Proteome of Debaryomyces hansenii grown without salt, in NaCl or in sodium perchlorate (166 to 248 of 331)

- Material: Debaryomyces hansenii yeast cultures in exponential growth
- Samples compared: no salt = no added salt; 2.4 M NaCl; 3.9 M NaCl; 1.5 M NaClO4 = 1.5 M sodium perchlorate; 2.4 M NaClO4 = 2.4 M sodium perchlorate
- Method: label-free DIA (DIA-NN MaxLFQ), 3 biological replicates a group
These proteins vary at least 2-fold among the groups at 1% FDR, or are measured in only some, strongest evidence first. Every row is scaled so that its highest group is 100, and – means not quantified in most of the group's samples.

tRNA:m(4)X modification enzyme TRM13 (TRM13) [Q6BP10]: no salt = 100, 2.4 M NaCl = 49, 3.9 M NaCl = 27, 1.5 M NaClO4 = 54, 2.4 M NaClO4 = 52; Nucleolar GTP-binding protein 1 (DEHA2D15950g) [Q6BRJ3]: no salt = 100, 2.4 M NaCl = 72, 3.9 M NaCl = 45, 1.5 M NaClO4 = 68, 2.4 M NaClO4 = 49; L-lactate dehydrogenase (cytochrome) (DEHA2D05522g) [B5RTR4]: no salt = 45, 2.4 M NaCl = 78, 3.9 M NaCl = 100, 1.5 M NaClO4 = 21, 2.4 M NaClO4 = –; DEHA2G02640p (DEHA2G02640g) [Q6BJG3]: no salt = 100, 2.4 M NaCl = 78, 3.9 M NaCl = 25, 1.5 M NaClO4 = 57, 2.4 M NaClO4 = 40; DEHA2F06710p (DEHA2F06710g) [Q6BMC0]: no salt = 36, 2.4 M NaCl = 77, 3.9 M NaCl = 100, 1.5 M NaClO4 = 63, 2.4 M NaClO4 = 89; DEHA2A13992p (DEHA2A13992g) [Q6BXY1]: no salt = 71, 2.4 M NaCl = 77, 3.9 M NaCl = 100, 1.5 M NaClO4 = 47, 2.4 M NaClO4 = 46; DEHA2B16434p (DEHA2B16434g) [Q6BVV3]: no salt = 75, 2.4 M NaCl = 74, 3.9 M NaCl = 28, 1.5 M NaClO4 = 65, 2.4 M NaClO4 = 100; 4-aminobutyrate aminotransferase (DEHA2F09306g) [Q6BM06]: no salt = –, 2.4 M NaCl = 21, 3.9 M NaCl = 100, 1.5 M NaClO4 = –, 2.4 M NaClO4 = 46; Gamma-ECS (DEHA2F26444g) [Q6BJY3]: no salt = 100, 2.4 M NaCl = 58, 3.9 M NaCl = 37, 1.5 M NaClO4 = 86, 2.4 M NaClO4 = 61; DEHA2E14234p (DEHA2E14234g) [Q6BPE6]: no salt = 41, 2.4 M NaCl = 39, 3.9 M NaCl = 26, 1.5 M NaClO4 = 53, 2.4 M NaClO4 = 100; 3-isopropylmalate dehydratase (DEHA2C11660g) [Q6BUD7]: no salt = 59, 2.4 M NaCl = 86, 3.9 M NaCl = 78, 1.5 M NaClO4 = 100, 2.4 M NaClO4 = 50; Endo-1,3(4)-beta-glucanase (DEHA2B06732g) [Q6BX18]: no salt = 73, 2.4 M NaCl = 70, 3.9 M NaCl = 28, 1.5 M NaClO4 = 100, 2.4 M NaClO4 = 57; Catalase (DEHA2F10582g) [Q6BLU7]: no salt = 40, 2.4 M NaCl = 60, 3.9 M NaCl = 100, 1.5 M NaClO4 = 40, 2.4 M NaClO4 = 98; DEHA2B05060p (DEHA2B05060g) [Q6BX87]: no salt = 35, 2.4 M NaCl = 66, 3.9 M NaCl = 100, 1.5 M NaClO4 = 50, 2.4 M NaClO4 = 64; DEHA2E01804p (DEHA2E01804g) [Q6BQW1]: no salt = 33, 2.4 M NaCl = 72, 3.9 M NaCl = 100, 1.5 M NaClO4 = 65, 2.4 M NaClO4 = 73; Phosphoinositide 5-phosphatase (DEHA2B13332g) [Q6BW94]: no salt = 29, 2.4 M NaCl = 38, 3.9 M NaCl = 67, 1.5 M NaClO4 = 54, 2.4 M NaClO4 = 100; Malate dehydrogenase (DEHA2F09020g) [Q6BM17]: no salt = 44, 2.4 M NaCl = 54, 3.9 M NaCl = 100, 1.5 M NaClO4 = 43, 2.4 M NaClO4 = 74; Endo-1,3(4)-beta-glucanase (DEHA2G00726g) [Q6BJQ6]: no salt = 21, 2.4 M NaCl = 58, 3.9 M NaCl = 100, 1.5 M NaClO4 = 51, 2.4 M NaClO4 = 85; DEHA2F09680p (DEHA2F09680g) [Q6BLY9]: no salt = 46, 2.4 M NaCl = 60, 3.9 M NaCl = 58, 1.5 M NaClO4 = 100, 2.4 M NaClO4 = 48; DEHA2D10076p (DEHA2D10076g) [Q6BSB7]: no salt = 31, 2.4 M NaCl = 65, 3.9 M NaCl = 71, 1.5 M NaClO4 = 39, 2.4 M NaClO4 = 100.
Ribosome biogenesis protein ERB1 (ERB1) [Q6BRG6]: no salt = 100, 2.4 M NaCl = 74, 3.9 M NaCl = 44, 1.5 M NaClO4 = 65, 2.4 M NaClO4 = 53; GMP synthase [glutamine-hydrolyzing] (GUA1) [Q6BLS3]: no salt = 100, 2.4 M NaCl = 64, 3.9 M NaCl = 54, 1.5 M NaClO4 = 69, 2.4 M NaClO4 = 49; DEHA2C03476p (DEHA2C03476g) [Q6BVD5]: no salt = 84, 2.4 M NaCl = 26, 3.9 M NaCl = –, 1.5 M NaClO4 = 100, 2.4 M NaClO4 = –; Beta-glucosidase (DEHA2B07458g) [Q6BWY6]: no salt = 26, 2.4 M NaCl = 94, 3.9 M NaCl = 94, 1.5 M NaClO4 = –, 2.4 M NaClO4 = 100; Amidophosphoribosyltransferase (DEHA2F26554g) [Q6BJX8]: no salt = 100, 2.4 M NaCl = 65, 3.9 M NaCl = 50, 1.5 M NaClO4 = 72, 2.4 M NaClO4 = 51; DEHA2D18524p (DEHA2D18524g) [Q6BR80]: no salt = 44, 2.4 M NaCl = 65, 3.9 M NaCl = 100, 1.5 M NaClO4 = 60, 2.4 M NaClO4 = 78; Metacaspase-1 (MCA1) [Q6BH13]: no salt = 49, 2.4 M NaCl = 70, 3.9 M NaCl = 75, 1.5 M NaClO4 = 79, 2.4 M NaClO4 = 100; DEHA2A14388p (DEHA2A14388g) [Q6BXW4]: no salt = 35, 2.4 M NaCl = 68, 3.9 M NaCl = 84, 1.5 M NaClO4 = 53, 2.4 M NaClO4 = 100; DEHA2E16104p (DEHA2E16104g) [Q6BP67]: no salt = 39, 2.4 M NaCl = 80, 3.9 M NaCl = 100, 1.5 M NaClO4 = 80, 2.4 M NaClO4 = 92; DEHA2D15730p (DEHA2D15730g) [Q6BRK2]: no salt = 100, 2.4 M NaCl = 47, 3.9 M NaCl = 52, 1.5 M NaClO4 = 88, 2.4 M NaClO4 = 76; acetyl-CoA C-acyltransferase (DEHA2E18282g) [Q6BNX5]: no salt = 46, 2.4 M NaCl = 55, 3.9 M NaCl = 100, 1.5 M NaClO4 = 46, 2.4 M NaClO4 = 98; DEHA2G10824p (DEHA2G10824g) [Q6BIF8]: no salt = 39, 2.4 M NaCl = 72, 3.9 M NaCl = 84, 1.5 M NaClO4 = 74, 2.4 M NaClO4 = 100; DEHA2D13244p (DEHA2D13244g) [Q6BRX0]: no salt = 43, 2.4 M NaCl = 82, 3.9 M NaCl = 100, 1.5 M NaClO4 = 53, 2.4 M NaClO4 = 96; DEHA2A02882p (DEHA2A02882g) [B5RSP7]: no salt = 100, 2.4 M NaCl = 67, 3.9 M NaCl = 49, 1.5 M NaClO4 = 68, 2.4 M NaClO4 = 48; DEHA2F01188p (DEHA2F01188g) [Q6BN06]: no salt = 100, 2.4 M NaCl = 93, 3.9 M NaCl = 34, 1.5 M NaClO4 = 67, 2.4 M NaClO4 = 44; D-lactate dehydratase (DEHA2E17270g) [Q6BP17]: no salt = 45, 2.4 M NaCl = 97, 3.9 M NaCl = 100, 1.5 M NaClO4 = 98, 2.4 M NaClO4 = 99; DNA-directed RNA polymerase (DEHA2D08866g) [B5RTF6]: no salt = 100, 2.4 M NaCl = 75, 3.9 M NaCl = 31, 1.5 M NaClO4 = 76, 2.4 M NaClO4 = 48; Lanosterol 14-alpha demethylase (DEHA2E19272g) [Q6BNS7]: no salt = 95, 2.4 M NaCl = 100, 3.9 M NaCl = 44, 1.5 M NaClO4 = 75, 2.4 M NaClO4 = 72; DEHA2E21802p (DEHA2E21802g) [Q6BNH1]: no salt = 92, 2.4 M NaCl = 70, 3.9 M NaCl = 25, 1.5 M NaClO4 = 100, 2.4 M NaClO4 = 67; Histidine kinase (DEHA2G22286g) [Q6BH10]: no salt = 100, 2.4 M NaCl = 52, 3.9 M NaCl = 45, 1.5 M NaClO4 = 65, 2.4 M NaClO4 = 53.
UDP-N-acetylglucosamine diphosphorylase (DEHA2G24354g) [Q6BGS3]: no salt = 49, 2.4 M NaCl = 44, 3.9 M NaCl = 60, 1.5 M NaClO4 = 71, 2.4 M NaClO4 = 100; DEHA2E04026p (DEHA2E04026g) [Q6BQM2]: no salt = 100, 2.4 M NaCl = 67, 3.9 M NaCl = 41, 1.5 M NaClO4 = 66, 2.4 M NaClO4 = 42; DEHA2F25498p (DEHA2F25498g) [B5RUN7]: no salt = 100, 2.4 M NaCl = 51, 3.9 M NaCl = 31, 1.5 M NaClO4 = 87, 2.4 M NaClO4 = 42; Nucleolar protein 2 (DEHA2F21054g) [Q6BKK6]: no salt = 100, 2.4 M NaCl = 66, 3.9 M NaCl = 56, 1.5 M NaClO4 = 66, 2.4 M NaClO4 = 49; DEHA2D09152p (DEHA2D09152g) [B5RTF8]: no salt = 26, 2.4 M NaCl = 50, 3.9 M NaCl = 100, 1.5 M NaClO4 = 46, 2.4 M NaClO4 = 47; Ribosome assembly protein 4 (DEHA2C08954g) [Q6BUQ3]: no salt = 100, 2.4 M NaCl = 68, 3.9 M NaCl = 44, 1.5 M NaClO4 = 70, 2.4 M NaClO4 = 52; Fatty acid synthase subunit alpha (DEHA2B10032g) [Q6BWN1]: no salt = 100, 2.4 M NaCl = 65, 3.9 M NaCl = 49, 1.5 M NaClO4 = 68, 2.4 M NaClO4 = 55; DEHA2B11242p (DEHA2B11242g) [Q6BWH9]: no salt = 100, 2.4 M NaCl = 75, 3.9 M NaCl = 55, 1.5 M NaClO4 = 73, 2.4 M NaClO4 = 44; DEHA2G18348p (DEHA2G18348g) [Q6BHI3]: no salt = 100, 2.4 M NaCl = 90, 3.9 M NaCl = 41, 1.5 M NaClO4 = 66, 2.4 M NaClO4 = 52; Protein PNS1 (PNS1) [Q6BIV4]: no salt = 73, 2.4 M NaCl = 100, 3.9 M NaCl = 57, 1.5 M NaClO4 = 76, 2.4 M NaClO4 = 34; Nucleolar complex-associated protein 3 (DEHA2D06204g) [Q6BSU2]: no salt = 100, 2.4 M NaCl = 71, 3.9 M NaCl = 51, 1.5 M NaClO4 = 67, 2.4 M NaClO4 = 39; Protein MAK16 (DEHA2F01848g) [Q6BMX6]: no salt = 100, 2.4 M NaCl = 71, 3.9 M NaCl = 40, 1.5 M NaClO4 = 77, 2.4 M NaClO4 = 49; DEHA2E16126p (DEHA2E16126g) [Q6BP66]: no salt = 100, 2.4 M NaCl = 82, 3.9 M NaCl = 47, 1.5 M NaClO4 = 93, 2.4 M NaClO4 = 67; Nuclear protein localization protein 4 (NPL4) [Q6BRJ9]: no salt = 44, 2.4 M NaCl = 55, 3.9 M NaCl = 100, 1.5 M NaClO4 = 61, 2.4 M NaClO4 = 90; DEHA2F02860p (DEHA2F02860g) [Q6BMT1]: no salt = 100, 2.4 M NaCl = 56, 3.9 M NaCl = 42, 1.5 M NaClO4 = 70, 2.4 M NaClO4 = 65; DEHA2D10824p (DEHA2D10824g) [B5RTG8]: no salt = 100, 2.4 M NaCl = 98, 3.9 M NaCl = 54, 1.5 M NaClO4 = 63, 2.4 M NaClO4 = 45; DEHA2D13112p (DEHA2D13112g) [Q6BRX6]: no salt = 100, 2.4 M NaCl = 66, 3.9 M NaCl = 46, 1.5 M NaClO4 = 72, 2.4 M NaClO4 = 47; Succinate-semialdehyde dehydrogenase (DEHA2B10384g) [Q6BWL5]: no salt = 49, 2.4 M NaCl = 48, 3.9 M NaCl = 100, 1.5 M NaClO4 = 43, 2.4 M NaClO4 = 44; DEHA2B15334p (DEHA2B15334g) [Q6BW03]: no salt = 50, 2.4 M NaCl = 97, 3.9 M NaCl = 100, 1.5 M NaClO4 = 91, 2.4 M NaClO4 = 84; Chitin biosynthesis protein CHS5 (DEHA2C16214g) [Q6BTS7]: no salt = 42, 2.4 M NaCl = 62, 3.9 M NaCl = 89, 1.5 M NaClO4 = 75, 2.4 M NaClO4 = 100.
DEHA2A09966p (DEHA2A09966g) [Q6BYF5]: no salt = 76, 2.4 M NaCl = 61, 3.9 M NaCl = 47, 1.5 M NaClO4 = 100, 2.4 M NaClO4 = 94; DEHA2C04994p (DEHA2C04994g) [B5RT74]: no salt = 43, 2.4 M NaCl = 64, 3.9 M NaCl = 100, 1.5 M NaClO4 = 59, 2.4 M NaClO4 = 68; DEHA2B08888p (DEHA2B08888g) [Q6BWS7]: no salt = 27, 2.4 M NaCl = 51, 3.9 M NaCl = 59, 1.5 M NaClO4 = 43, 2.4 M NaClO4 = 100; Ribosome production factor 2 homolog (DEHA2C06182g) [Q6BV12]: no salt = 100, 2.4 M NaCl = 64, 3.9 M NaCl = 50, 1.5 M NaClO4 = 71, 2.4 M NaClO4 = 44; Mannosyl-oligosaccharide glucosidase (DEHA2D12254g) [Q6BS17]: no salt = 41, 2.4 M NaCl = 47, 3.9 M NaCl = 53, 1.5 M NaClO4 = 60, 2.4 M NaClO4 = 100; DEHA2G15686p (DEHA2G15686g) [Q6BHU7]: no salt = 100, 2.4 M NaCl = 57, 3.9 M NaCl = 48, 1.5 M NaClO4 = 82, 2.4 M NaClO4 = 79; DEHA2D01496p (DEHA2D01496g) [Q6BTD7]: no salt = 38, 2.4 M NaCl = 55, 3.9 M NaCl = 100, 1.5 M NaClO4 = 67, 2.4 M NaClO4 = 44; DEHA2A03520p (DEHA2A03520g) [Q6BZ74]: no salt = 62, 2.4 M NaCl = 52, 3.9 M NaCl = 79, 1.5 M NaClO4 = 36, 2.4 M NaClO4 = 100; Urea amidolyase (DEHA2D07040g) [B5RTE2]: no salt = 100, 2.4 M NaCl = 70, 3.9 M NaCl = 54, 1.5 M NaClO4 = 49, 2.4 M NaClO4 = 51; DEHA2E23650p (DEHA2E23650g) [B5RU65]: no salt = 43, 2.4 M NaCl = 74, 3.9 M NaCl = 100, 1.5 M NaClO4 = 61, 2.4 M NaClO4 = 80; DEHA2D04400p (DEHA2D04400g) [Q6BT12]: no salt = 100, 2.4 M NaCl = 74, 3.9 M NaCl = 47, 1.5 M NaClO4 = 78, 2.4 M NaClO4 = 71; DEHA2A05720p (DEHA2A05720g) [Q6BYZ8]: no salt = 100, 2.4 M NaCl = 58, 3.9 M NaCl = 42, 1.5 M NaClO4 = 62, 2.4 M NaClO4 = 46; Protein DOM34 homolog (DEHA2A12672g) [Q6BY39]: no salt = 46, 2.4 M NaCl = 74, 3.9 M NaCl = 100, 1.5 M NaClO4 = 55, 2.4 M NaClO4 = 68; Ubiquitinyl hydrolase 1 (DEHA2C12936g) [Q6BU81]: no salt = 47, 2.4 M NaCl = 69, 3.9 M NaCl = 100, 1.5 M NaClO4 = 62, 2.4 M NaClO4 = 92; DEHA2G07238p (DEHA2G07238g) [Q6BIV8]: no salt = 74, 2.4 M NaCl = 100, 3.9 M NaCl = 99, 1.5 M NaClO4 = 48, 2.4 M NaClO4 = 28; DEHA2F15246p (DEHA2F15246g) [Q6BL98]: no salt = 100, 2.4 M NaCl = 63, 3.9 M NaCl = 56, 1.5 M NaClO4 = 62, 2.4 M NaClO4 = 33; DEHA2G14718p (DEHA2G14718g) [B5RUT2]: no salt = 39, 2.4 M NaCl = 66, 3.9 M NaCl = 71, 1.5 M NaClO4 = 67, 2.4 M NaClO4 = 100; Ribosome biogenesis protein NSA2 (NSA2) [Q6BU14]: no salt = 100, 2.4 M NaCl = 74, 3.9 M NaCl = 46, 1.5 M NaClO4 = 62, 2.4 M NaClO4 = 50; alpha-1,2-Mannosidase (DEHA2D06930g) [B5RTE1]: no salt = 41, 2.4 M NaCl = 65, 3.9 M NaCl = 77, 1.5 M NaClO4 = 60, 2.4 M NaClO4 = 100; 1,3-beta-glucanosyltransferase (DEHA2A07370g) [Q6BYS3]: no salt = 76, 2.4 M NaCl = 43, 3.9 M NaCl = 48, 1.5 M NaClO4 = 91, 2.4 M NaClO4 = 100.
DEHA2G05016p (DEHA2G05016g) [Q6BJ57]: no salt = 32, 2.4 M NaCl = 43, 3.9 M NaCl = 40, 1.5 M NaClO4 = 50, 2.4 M NaClO4 = 100; Phosphatidylinositol transfer protein SFH5 (SFH5) [Q6BWE5]: no salt = 36, 2.4 M NaCl = 63, 3.9 M NaCl = 67, 1.5 M NaClO4 = 59, 2.4 M NaClO4 = 100; Peroxisomal ATPase PEX6 (PEX6) [Q6BS73]: no salt = 40, 2.4 M NaCl = 80, 3.9 M NaCl = 100, 1.5 M NaClO4 = 60, 2.4 M NaClO4 = 83.